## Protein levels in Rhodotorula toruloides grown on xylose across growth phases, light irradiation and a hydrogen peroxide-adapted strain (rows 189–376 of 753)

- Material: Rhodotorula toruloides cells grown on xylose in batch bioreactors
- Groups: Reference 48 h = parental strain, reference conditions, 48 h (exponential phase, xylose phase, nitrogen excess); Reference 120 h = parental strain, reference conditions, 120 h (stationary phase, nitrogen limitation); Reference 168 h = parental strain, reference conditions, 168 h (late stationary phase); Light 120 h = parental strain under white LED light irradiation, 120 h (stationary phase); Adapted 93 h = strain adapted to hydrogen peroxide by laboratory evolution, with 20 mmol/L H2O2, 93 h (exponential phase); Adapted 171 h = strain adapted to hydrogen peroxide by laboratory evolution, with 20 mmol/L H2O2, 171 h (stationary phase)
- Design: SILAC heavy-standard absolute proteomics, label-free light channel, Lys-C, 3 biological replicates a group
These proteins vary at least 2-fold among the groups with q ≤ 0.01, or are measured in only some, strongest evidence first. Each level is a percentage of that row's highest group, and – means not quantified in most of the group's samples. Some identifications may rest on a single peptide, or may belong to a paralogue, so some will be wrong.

| gene name | protein name | Reference 48 h | Reference 120 h | Reference 168 h | Light 120 h | Adapted 93 h | Adapted 171 h |
| --- | --- | --- | --- | --- | --- | --- | --- |
| RHTO_05732 | Beta-flanking protein | 36 | 89 | 99 | 100 | 47 | 93 |
| RHTO_07503 | Polyketide cyclase/dehydrase family protein | 40 | 86 | 100 | 89 | 48 | 77 |
| INT6 | Eukaryotic translation initiation factor 3 subunit E | 100 | 32 | 33 | 38 | 78 | 32 |
| RHTO_05838 | Aldehyde dehydrogenase (NAD) | 47 | 86 | 100 | 94 | 47 | 42 |
| RHTO_04513 | Mitochondrial carrier protein | 100 | 47 | 41 | 51 | 90 | 48 |
| RHTO_04342 | 3-beta hydroxysteroid dehydrogenase/isomerase | 18 | 39 | 64 | 38 | 62 | 100 |
| RHTO_07185 | CBS and PB1 domain containing protein | 100 | 43 | 38 | 45 | 94 | 43 |
| RHTO_04341 | tRNA-dihydrouridine(47) synthase | 51 | 34 | 35 | 35 | 100 | 91 |
| RHTO_01853 | Mitochondrial endonuclease | 100 | 39 | 37 | 42 | 93 | 45 |
| RHTO_04775 | Heat shock protein/chaperonin | 40 | 88 | 100 | 88 | 47 | 72 |
| RHTO_06776 | Uncharacterized protein | – | 22 | 20 | 100 | 27 | 71 |
| RHTO_03317 | Uncharacterized protein | 30 | 81 | 100 | 74 | 46 | 85 |
| RHTO_04906 | Endonuclease | 100 | 21 | – | 21 | 41 | 18 |
| RHTO_05386 | Protein phosphatase | 41 | 92 | 100 | 88 | 37 | 67 |
| RHTO_04928 | Translational activator | 100 | 39 | 42 | 40 | 73 | 34 |
| RHTO_00423 | Uncharacterized protein | 29 | 70 | 100 | 69 | 35 | 43 |
| RHTO_02473 | Transcription corepressor | 33 | 78 | 100 | 97 | 36 | 87 |
| RHTO_06336 | Tubulin beta chain | 44 | 93 | 100 | 94 | 47 | 89 |
| RHTO_06477 | Leucine-trna ligase | 100 | 49 | 44 | 50 | 88 | 50 |
| RHTO_01160 | NTP_transf_9 domain-containing protein | 42 | 72 | 79 | 100 | 46 | 60 |
| RHTO_00180 | Protein polybromo-1 | 24 | 73 | 77 | 76 | 27 | 100 |
| RHTO_05106 | Solute carrier family 25 (Mitochondrial carrier) | 100 | 50 | 46 | 52 | 88 | 52 |
| RHTO_01200 | Stomatin family protein | 27 | 77 | 100 | 88 | 31 | 55 |
| RHTO_00522 | Choline dehydrogenase | 36 | 80 | 90 | 100 | 38 | 66 |
| RHTO_05499 | DNA ligase | 30 | 49 | 47 | 45 | 52 | 100 |
| RHTO_05209 | Eukaryotic translation initiation factor 3 subunit H | 100 | 46 | 48 | 50 | 82 | 42 |
| RHTO_05162 | Elongation factor Tu | 72 | 47 | 46 | 47 | 100 | 93 |
| RHTO_02062 | Succinate-semialdehyde dehydrogenase | 38 | 63 | 62 | 72 | 76 | 100 |
| RHTO_03997 | Uncharacterized protein | 17 | 100 | 61 | 87 | 55 | 76 |
| RHTO_04363 | Malate dehydrogenase | 64 | 49 | 48 | 51 | 100 | 96 |
| RHTO_01784 | 3-hydroxyisobutyrate dehydrogenase | 87 | 48 | 41 | 46 | 100 | 47 |
| RHTO_01067 | Uracil phosphoribosyltransferase | 32 | 51 | 50 | 33 | 27 | 100 |
| RHTO_07971 | F-box and WD repeat domain containing protein | 23 | 21 | 100 | 13 | 24 | 26 |
| RHTO_01304 | Eukaryotic translation initiation factor 3 subunit F | 100 | 37 | 39 | 49 | 79 | 32 |
| RHTO_05896 | T-complex protein 1 subunit beta | 100 | 49 | 50 | 48 | 88 | 47 |
| RHTO_05569 | RNA binding protein | 32 | 80 | 100 | 84 | 45 | 75 |
| RHTO_06752 | Transcription factor (Snd1/p100) | 86 | 44 | 50 | 49 | 100 | 53 |
| RHTO_02050 | DNA/RNA helicase, DEAD/DEAH box type | 81 | 44 | 49 | 46 | 100 | 61 |
| RHTO_02776 | Calcium-transporting ATPase | 76 | 37 | 39 | 35 | 100 | 46 |
| RHTO_01716 | Bifunctional dihydroflavonol 4-reductase/flavanone 4-reductase | 11 | 73 | 100 | 61 | 16 | 48 |
| RHTO_03869 | Nucleoside-diphosphate-sugar epimerases-like protein | 37 | 84 | 100 | 87 | 40 | 77 |
| RHTO_08027 | Acetyl-coenzyme A synthetase | 47 | 95 | 100 | 96 | 47 | 66 |
| RHTO_07025 | Trp repressor binding protein | 51 | 99 | 100 | 94 | 44 | 88 |
| RHTO_07353 | Aspartate aminotransferase | 100 | 48 | 38 | 46 | 75 | 49 |
| RHTO_02569 | Heat shock 70kDa protein 1/8 | 100 | 56 | 54 | 56 | 80 | 46 |
| RHTO_00690 | DNA primase | 95 | 37 | 29 | – | 100 | 39 |
| RHTO_00826 | DUF221 domain containing protein | 24 | 100 | 94 | 96 | 38 | 94 |
| RHTO_00418 | DNA-directed RNA polymerase subunit | 43 | 88 | 100 | 88 | 37 | 85 |
| RHTO_01119 | DNA helicase | 100 | 23 | – | 37 | 79 | 28 |
| RHTO_06410 | Inorganic phosphate transporter | 79 | 45 | 43 | 41 | 100 | 53 |
| RHTO_01490 | Dihydrodiol dehydrogenase / D-xylose 2-dehydrogenase (NADP) | 100 | 48 | 39 | 49 | 87 | 53 |
| RHTO_05148 | Phosphatidylglycerol/phosphatidylinositol transfer protein, Npc2p | 21 | 40 | 36 | 57 | 36 | 100 |
| RHTO_02048 | Acetyl-CoA C-acetyltransferase | 67 | 49 | 44 | 49 | 100 | 82 |
| RHTO_01473 | DNA helicase | 100 | 35 | 19 | – | 66 | 11 |
| RHTO_05382 | Peptidase S8 family protein | 34 | 97 | 100 | 96 | 50 | 86 |
| RHTO_06211 | BTB domain transcription factor | 31 | 73 | 100 | 71 | 60 | 98 |
| RHTO_08138 | Peptide chain release factor eRF subunit 1 | 100 | 48 | 48 | 49 | 80 | 42 |
| RHTO_06724 | Aldehyde dehydrogenase | 43 | 49 | 44 | 26 | 18 | 100 |
| RHTO_04575 | Asparaginyl-trna synthetase | 65 | 40 | 38 | 41 | 100 | 66 |
| RHTO_06566 | AAA family ATPase | 100 | 35 | 23 | 35 | 62 | 39 |
| RHTO_03914 | Endopolyphosphatase | 31 | 72 | 100 | 100 | 47 | 93 |
| RHTO_06769 | Sulfite reductase (NADPH) flavoprotein alpha-component | 100 | 25 | 82 | 25 | 97 | 36 |
| RHTO_00806 | Aspartyl-tRNA synthetase | 34 | 58 | 73 | 58 | 78 | 100 |
| RHTO_05984 | Ribulose-phosphate 3-epimerase | 39 | 46 | 39 | 44 | 68 | 100 |
| RHTO_05377 | Short-chain dehydrogenase/reductase SDR family protein | 52 | 94 | 100 | 85 | 40 | 64 |
| RHTO_06925 | Glycine dehydrogenase | 44 | 58 | 75 | 100 | 47 | 59 |
| RHTO_04167 | Rho GTPase-activating protein | 14 | 38 | 100 | 36 | 19 | 54 |
| RHTO_04431 | Protein of histidine phosphatase superfamily, clade-2 | 32 | 87 | 76 | 93 | 41 | 100 |
| RHTO_00208 | Short-chain dehydrogenase/reductase SDR family protein | 39 | 76 | 100 | 77 | 47 | 81 |
| RHTO_05962 | Aryl-alcohol dehydrogenase | 75 | 44 | 36 | 47 | 100 | 65 |
| RHTO_06773 | UDP-galactopyranose mutase | 60 | 54 | 45 | 55 | 90 | 100 |
| RHTO_02232 | 60S acidic ribosomal protein P0 | 100 | 53 | 60 | 56 | 77 | 42 |
| RHTO_06677 | DNA topoisomerase 2 | 100 | 25 | 22 | 23 | 57 | 23 |
| RHTO_02662 | OHCU_decarbox domain-containing protein | 47 | 100 | 94 | 100 | 36 | 90 |
| RHTO_04708 | Iron-containing alcohol dehydrogenase | 42 | 75 | 75 | 86 | 37 | 100 |
| RHTO_02605 | L-lactate dehydrogenase (Cytochrome) | 100 | 40 | 46 | 47 | 96 | 39 |
| RHTO_04622 | Mannose-6-phosphate isomerase | 46 | 54 | 55 | 51 | 70 | 100 |
| RHTO_06720 | Methyltransferase type 11 | 55 | 51 | 36 | 48 | 100 | 84 |
| RHTO_06882 | Nam9 protein, mitochondrial | 100 | 46 | 48 | 47 | 80 | 47 |
| RHTO_06183 | Proteophosphoglycan ppg4 | 22 | 66 | 100 | 70 | 74 | 92 |
| RHTO_07573 | 4-aminobutyrate aminotransferase / (S)-3-amino-2-methylpropionate transaminase | 39 | 82 | 79 | 100 | 67 | 64 |
| RHTO_03406 | D-lactaldehyde dehydrogenase | 100 | 56 | 44 | 51 | 72 | 57 |
| RHTO_02886 | Cytochrome c oxidase assembly protein COX19 | 89 | 53 | 40 | 47 | 100 | 67 |
| RHTO_04135 | Arylacetamide deacetylase-like 2 | 22 | 57 | 42 | 36 | 37 | 100 |
| RHTO_00822 | Protein of pyridoxal phosphate phosphatase-related family | 77 | 40 | 39 | 48 | 100 | 72 |
| RHTO_06979 | Homocitrate synthase | 100 | 50 | 47 | 49 | 83 | 48 |
| RHTO_00857 | Histone H2B | 45 | 97 | 100 | 81 | 52 | 74 |
| RHTO_03200 | Mitochondrial import inner membrane translocase subunit TIM54 | 89 | 40 | 50 | 41 | 100 | 61 |
| RHTO_05067 | Uncharacterized protein | – | – | 50 | 35 | 29 | 100 |
| RHTO_01563 | Serine/threonine protein kinase Chk1 | 100 | 46 | 39 | 33 | 72 | 29 |
| RHTO_00216 | H/ACA ribonucleoprotein complex subunit 3 | 49 | 95 | 100 | 90 | 44 | 92 |
| RHTO_03656 | von Willebrand factor, type A domain containing protein | 36 | 80 | 100 | 78 | 34 | 63 |
| RHTO_05194 | Importin beta-4 subunit | 90 | 44 | 44 | 43 | 100 | 57 |
| RHTO_04663 | Phosphatase activator | 44 | 88 | 100 | 83 | 38 | 62 |
| RHTO_05301 | Ribosomal protein | 100 | 57 | 67 | 61 | 79 | 41 |
| RHTO_01434 | Uncharacterized protein | 20 | 82 | 100 | 83 | 39 | 78 |
| RHTO_05817 | Thioredoxin Trp26 family protein | 35 | 88 | 93 | 82 | 33 | 100 |
| RHTO_04656 | Serine/threonine protein kinase | 42 | 80 | 100 | 87 | 62 | 98 |
| PRT1 | Eukaryotic translation initiation factor 3 subunit B | 100 | 58 | 56 | 56 | 89 | 48 |
| RHTO_03968 | Large subunit ribosomal protein L7Ae | 100 | 67 | 73 | 70 | 80 | 47 |
| RHTO_07939 | 6-phosphogluconolactonase | 40 | 70 | 79 | 71 | 43 | 100 |
| RHTO_03807 | Acetyltransferase GNAT family | 100 | 50 | 35 | 48 | 81 | 31 |
| RHTO_07480 | Phosphoenolpyruvate carboxykinase (ATP) | 42 | 86 | 100 | 74 | 47 | 56 |
| RHTO_00847 | Mitochondrial large subunit ribosomal protein L45 | 100 | 37 | 41 | 45 | 78 | 45 |
| RHTO_07729 | Ribonucloprotein | 50 | 84 | 92 | 87 | 44 | 100 |
| RHTO_04574 | Dynein light chain | 69 | 39 | 35 | 35 | 100 | 45 |
| RHTO_05114 | Secretory lipase | 30 | 72 | 100 | 79 | 44 | 78 |
| RHTO_05993 | Glutamate-5-semialdehyde dehydrogenase | 82 | 48 | 45 | 43 | 100 | 68 |
| RHTO_05451 | COPII-coated vesicle membrane protein | 67 | 44 | 41 | 41 | 100 | 67 |
| RHTO_00855 | Heterokaryon incompatibility Het-C family protein | 45 | 82 | 94 | 79 | 62 | 100 |
| RHTO_04957 | Long-chain acyl-CoA synthetase | 74 | 99 | 100 | 90 | 59 | 45 |
| RHTO_06473 | Nuclear pore complex protein Nup155 | 100 | 58 | 55 | 59 | 73 | 40 |
| RHTO_03688 | DNA-directed RNA polymerase subunit beta | 46 | 94 | 100 | 97 | 35 | 79 |
| RHTO_04212 | NmrA family transcriptional regulator | 53 | 98 | 100 | 92 | 47 | 58 |
| RHTO_06331 | Actin cytoskeleton protein | 45 | 88 | 97 | 99 | 64 | 100 |
| RHTO_07284 | Cation-transporting ATPase | 100 | 42 | 48 | 44 | 88 | 41 |
| RHTO_01981 | Histone H4 | 42 | 94 | 100 | 88 | 52 | 76 |
| RHTO_00280 | Imidazole glycerol phosphate synthase hisHF | 100 | 44 | 38 | 39 | 77 | 47 |
| RHTO_02497 | Hmg20b-like protein | 39 | 74 | 73 | 67 | 52 | 100 |
| RHTO_06458 | Endoplasmic reticulum protein | 42 | 83 | 89 | 90 | 58 | 100 |
| RHTO_08116 | TPR and SET domain containing protein | 100 | 57 | 40 | 56 | 75 | 37 |
| RHTO_00300 | Peroxisomal 3-ketoacyl-CoA thiolase | 42 | 92 | 78 | 100 | 52 | 63 |
| RHTO_03187 | Zinc finger protein 622 | 95 | 42 | 41 | 40 | 100 | 44 |
| RHTO_04421 | SERF family protein | 51 | 90 | 100 | 96 | 50 | 92 |
| RHTO_07954 | 60S ribosomal protein l3 | 100 | 65 | 73 | 69 | 81 | 47 |
| RHTO_05208 | Cytochrome c | 65 | 52 | 46 | 61 | 100 | 77 |
| RHTO_01303 | PCI domain containing protein | 100 | 51 | 53 | 49 | 85 | 47 |
| RHTO_05438 | Aromatic ring-opening dioxygenase | 100 | 59 | 50 | 62 | 41 | 41 |
| RHTO_04951 | Translation initiation factor eIF-4F | 100 | 58 | 58 | 58 | 83 | 47 |
| RHTO_07037 | ABC-2 type transporter, pleiotropic drug resistance | 40 | 90 | 90 | 100 | 50 | 78 |
| TIF35 | Eukaryotic translation initiation factor 3 subunit G | 100 | 49 | 51 | 48 | 76 | 43 |
| RHTO_03399 | Phosphatidylserine decarboxylase | 50 | 95 | 97 | 91 | 68 | 100 |
| RHTO_02384 | Glutaredoxin | 48 | 82 | 81 | 77 | 63 | 100 |
| RHTO_05717 | DnaJ and TPR domain containing protein | 100 | 38 | 41 | 42 | 85 | 44 |
| RHTO_03988 | Acetolactate synthase small subunit | 100 | 44 | 47 | 41 | 97 | 47 |
| RHTO_06754 | Uncharacterized protein | 50 | 43 | 31 | 36 | 100 | 64 |
| RHTO_00955 | Ribosome biogenesis large subunit GTPase 1 | 100 | 54 | 55 | 52 | 78 | 40 |
| RHTO_00199 | Peptide-methionine (S)-S-oxide reductase | 39 | 83 | 100 | 98 | 56 | 90 |
| RHTO_07550 | Gluconate 5-dehydrogenase | 100 | 98 | 81 | 85 | 67 | 43 |
| RHTO_06789 | Iron/copper transporter Atx1 | 41 | 76 | 67 | 80 | 53 | 100 |
| RHTO_05201 | Ubiquitin carboxyl-terminal hydrolase 4/11/15 | 69 | 43 | 42 | 37 | 100 | 71 |
| RHTO_03038 | Replication protein A subunit | 89 | 49 | 46 | 51 | 100 | 62 |
| RHTO_04543 | Aldehyde dehydrogenase | 51 | 97 | 100 | 95 | 47 | 90 |
| RHTO_02265 | Protein of MTCP1 family | 40 | 100 | 81 | 81 | 45 | 76 |
| RHTO_06137 | SCP160 protein | 100 | 60 | 52 | 59 | 77 | 46 |
| RHTO_03965 | 60S ribosomal protein l7 | 100 | 63 | 70 | 67 | 75 | 45 |
| RHTO_06748 | Transcription regulator PAB1642 | 48 | 52 | 46 | 53 | 74 | 100 |
| RHTO_02911 | ATP synthase mitochondrial f1 complex assembly factor 2 | 93 | 50 | 43 | 54 | 100 | 71 |
| RHTO_03322 | Protein of heat shock protein Hsp70 family | 100 | 51 | 54 | 54 | 87 | 47 |
| RHTO_02273 | Glycerol-3-phosphate dehydrogenase | 48 | 86 | 84 | 83 | 58 | 100 |
| RHTO_02139 | Fatty acid synthase subunit alpha, fungi type | 34 | 81 | 45 | 86 | 49 | 100 |
| RHTO_03877 | Short-chain dehydrogenase/reductase SDR family protein | – | 30 | 35 | 23 | 69 | 100 |
| RHTO_06521 | Proteophosphoglycan ppg4 | 100 | 46 | 45 | 37 | 47 | 33 |
| RHTO_04994 | Glycoside Hydrolase Family 13 protein | 50 | 97 | 100 | 100 | 58 | 89 |
| RHTO_05679 | Thiamine biosynthetic enzyme | – | 61 | – | 100 | 11 | 38 |
| RHTO_03113 | 60S ribosomal protein l16 | 100 | 67 | 72 | 71 | 77 | 47 |
| RHTO_05441 | Alpha/beta hydrolase | 47 | 30 | 26 | 35 | 88 | 100 |
| RHTO_03468 | 50S ribosomal protein l1 | 100 | 40 | 41 | 43 | 77 | 48 |
| RHTO_01501 | Ubiquitin-activating enzyme E1-like | 100 | 47 | 52 | 52 | 87 | 51 |
| RHTO_02787 | Uncharacterized protein | 31 | 96 | 100 | 91 | 47 | 94 |
| RHTO_02583 | ABC transporter | 100 | 29 | 32 | – | 50 | 23 |
| RHTO_07983 | DNA-directed RNA polymerase subunit | 38 | 100 | 92 | 97 | 44 | 80 |
| RHTO_04583 | Survival factor 1 | 56 | 51 | 50 | 49 | 95 | 100 |
| RHTO_01842 | (R,R)-butanediol dehydrogenase / diacetyl reductase | – | 63 | 100 | 70 | 12 | 12 |
| RHTO_06069 | Peptidyl-prolyl cis-trans isomerase | 48 | 87 | 89 | 85 | 54 | 100 |
| RHTO_05520 | 3-hydroxyacyl-CoA dehyrogenase | 41 | 56 | 61 | 56 | 77 | 100 |
| RHTO_01388 | Calcium calmodulin-dependent protein kinase | 37 | 91 | 100 | 78 | 34 | 60 |
| RHTO_05228 | SCP2 sterol-binding domain containing protein | 44 | 91 | 100 | 79 | 58 | 97 |
| RHTO_03298 | Acetolactate synthase | 88 | 48 | 50 | 45 | 100 | 52 |
| RHTO_04481 | 30S ribosomal protein s10 | 100 | 40 | 47 | 48 | 74 | 49 |
| RHTO_02673 | Benzyl alcohol dehydrogenase | 46 | 79 | 100 | 79 | 45 | 37 |
| RHTO_04183 | Serine/threonine-protein phosphatase 2A activator | 40 | 100 | 83 | 89 | 41 | 98 |
| RHTO_07683 | 40S ribosomal protein s2 | 100 | 65 | 73 | 69 | 77 | 47 |
| RHTO_02590 | Farnesyl-diphosphate farnesyltransferase | 100 | 36 | 48 | 51 | 90 | 38 |
| RHTO_07771 | 60S ribosomal protein l12 | 100 | 67 | 76 | 72 | 83 | 48 |
| RHTO_06171 | Tyrosine--tRNA ligase | 100 | 39 | 41 | 44 | 89 | 46 |
| RHTO_00556 | Pyridoxine 4-dehydrogenase | 100 | 58 | 50 | 56 | 86 | 74 |
| RHTO_05749 | Glycosyltransferase family 8 protein | 33 | 82 | 100 | 83 | 40 | 83 |
| RHTO_02373 | Large subunit ribosomal protein L14e | 100 | 84 | 91 | 84 | 85 | 50 |
| RHTO_01625 | Acyl-CoA dehydrogenase | 100 | 89 | 91 | 91 | 79 | 48 |
| RHTO_02004 | Acetyl-CoA carboxylase | 39 | 92 | 63 | 100 | 51 | 100 |
| RHTO_01204 | Carbonic anhydrase | – | 38 | 39 | 17 | – | 100 |
| RHTO_04141 | Thyroid adenoma-associated protein-like protein | 75 | 45 | 43 | 42 | 100 | 74 |
| RHTO_05684 | DnaJ family protein | 100 | 57 | 43 | 53 | 80 | 42 |
| RHTO_04721 | Small subunit ribosomal protein S2 | 100 | 46 | 49 | 50 | 85 | 48 |
| RHTO_00294 | Nonsense-mediated mRNA decay protein (Nmd5) | 100 | 50 | 47 | 48 | 83 | 43 |
| RHTO_03161 | 60S ribosomal protein l22 | 100 | 82 | 88 | 84 | 84 | 49 |
| RHTO_05818 | Mandelate racemase/muconate lactonizing enzyme | 67 | 58 | 39 | 47 | 100 | 39 |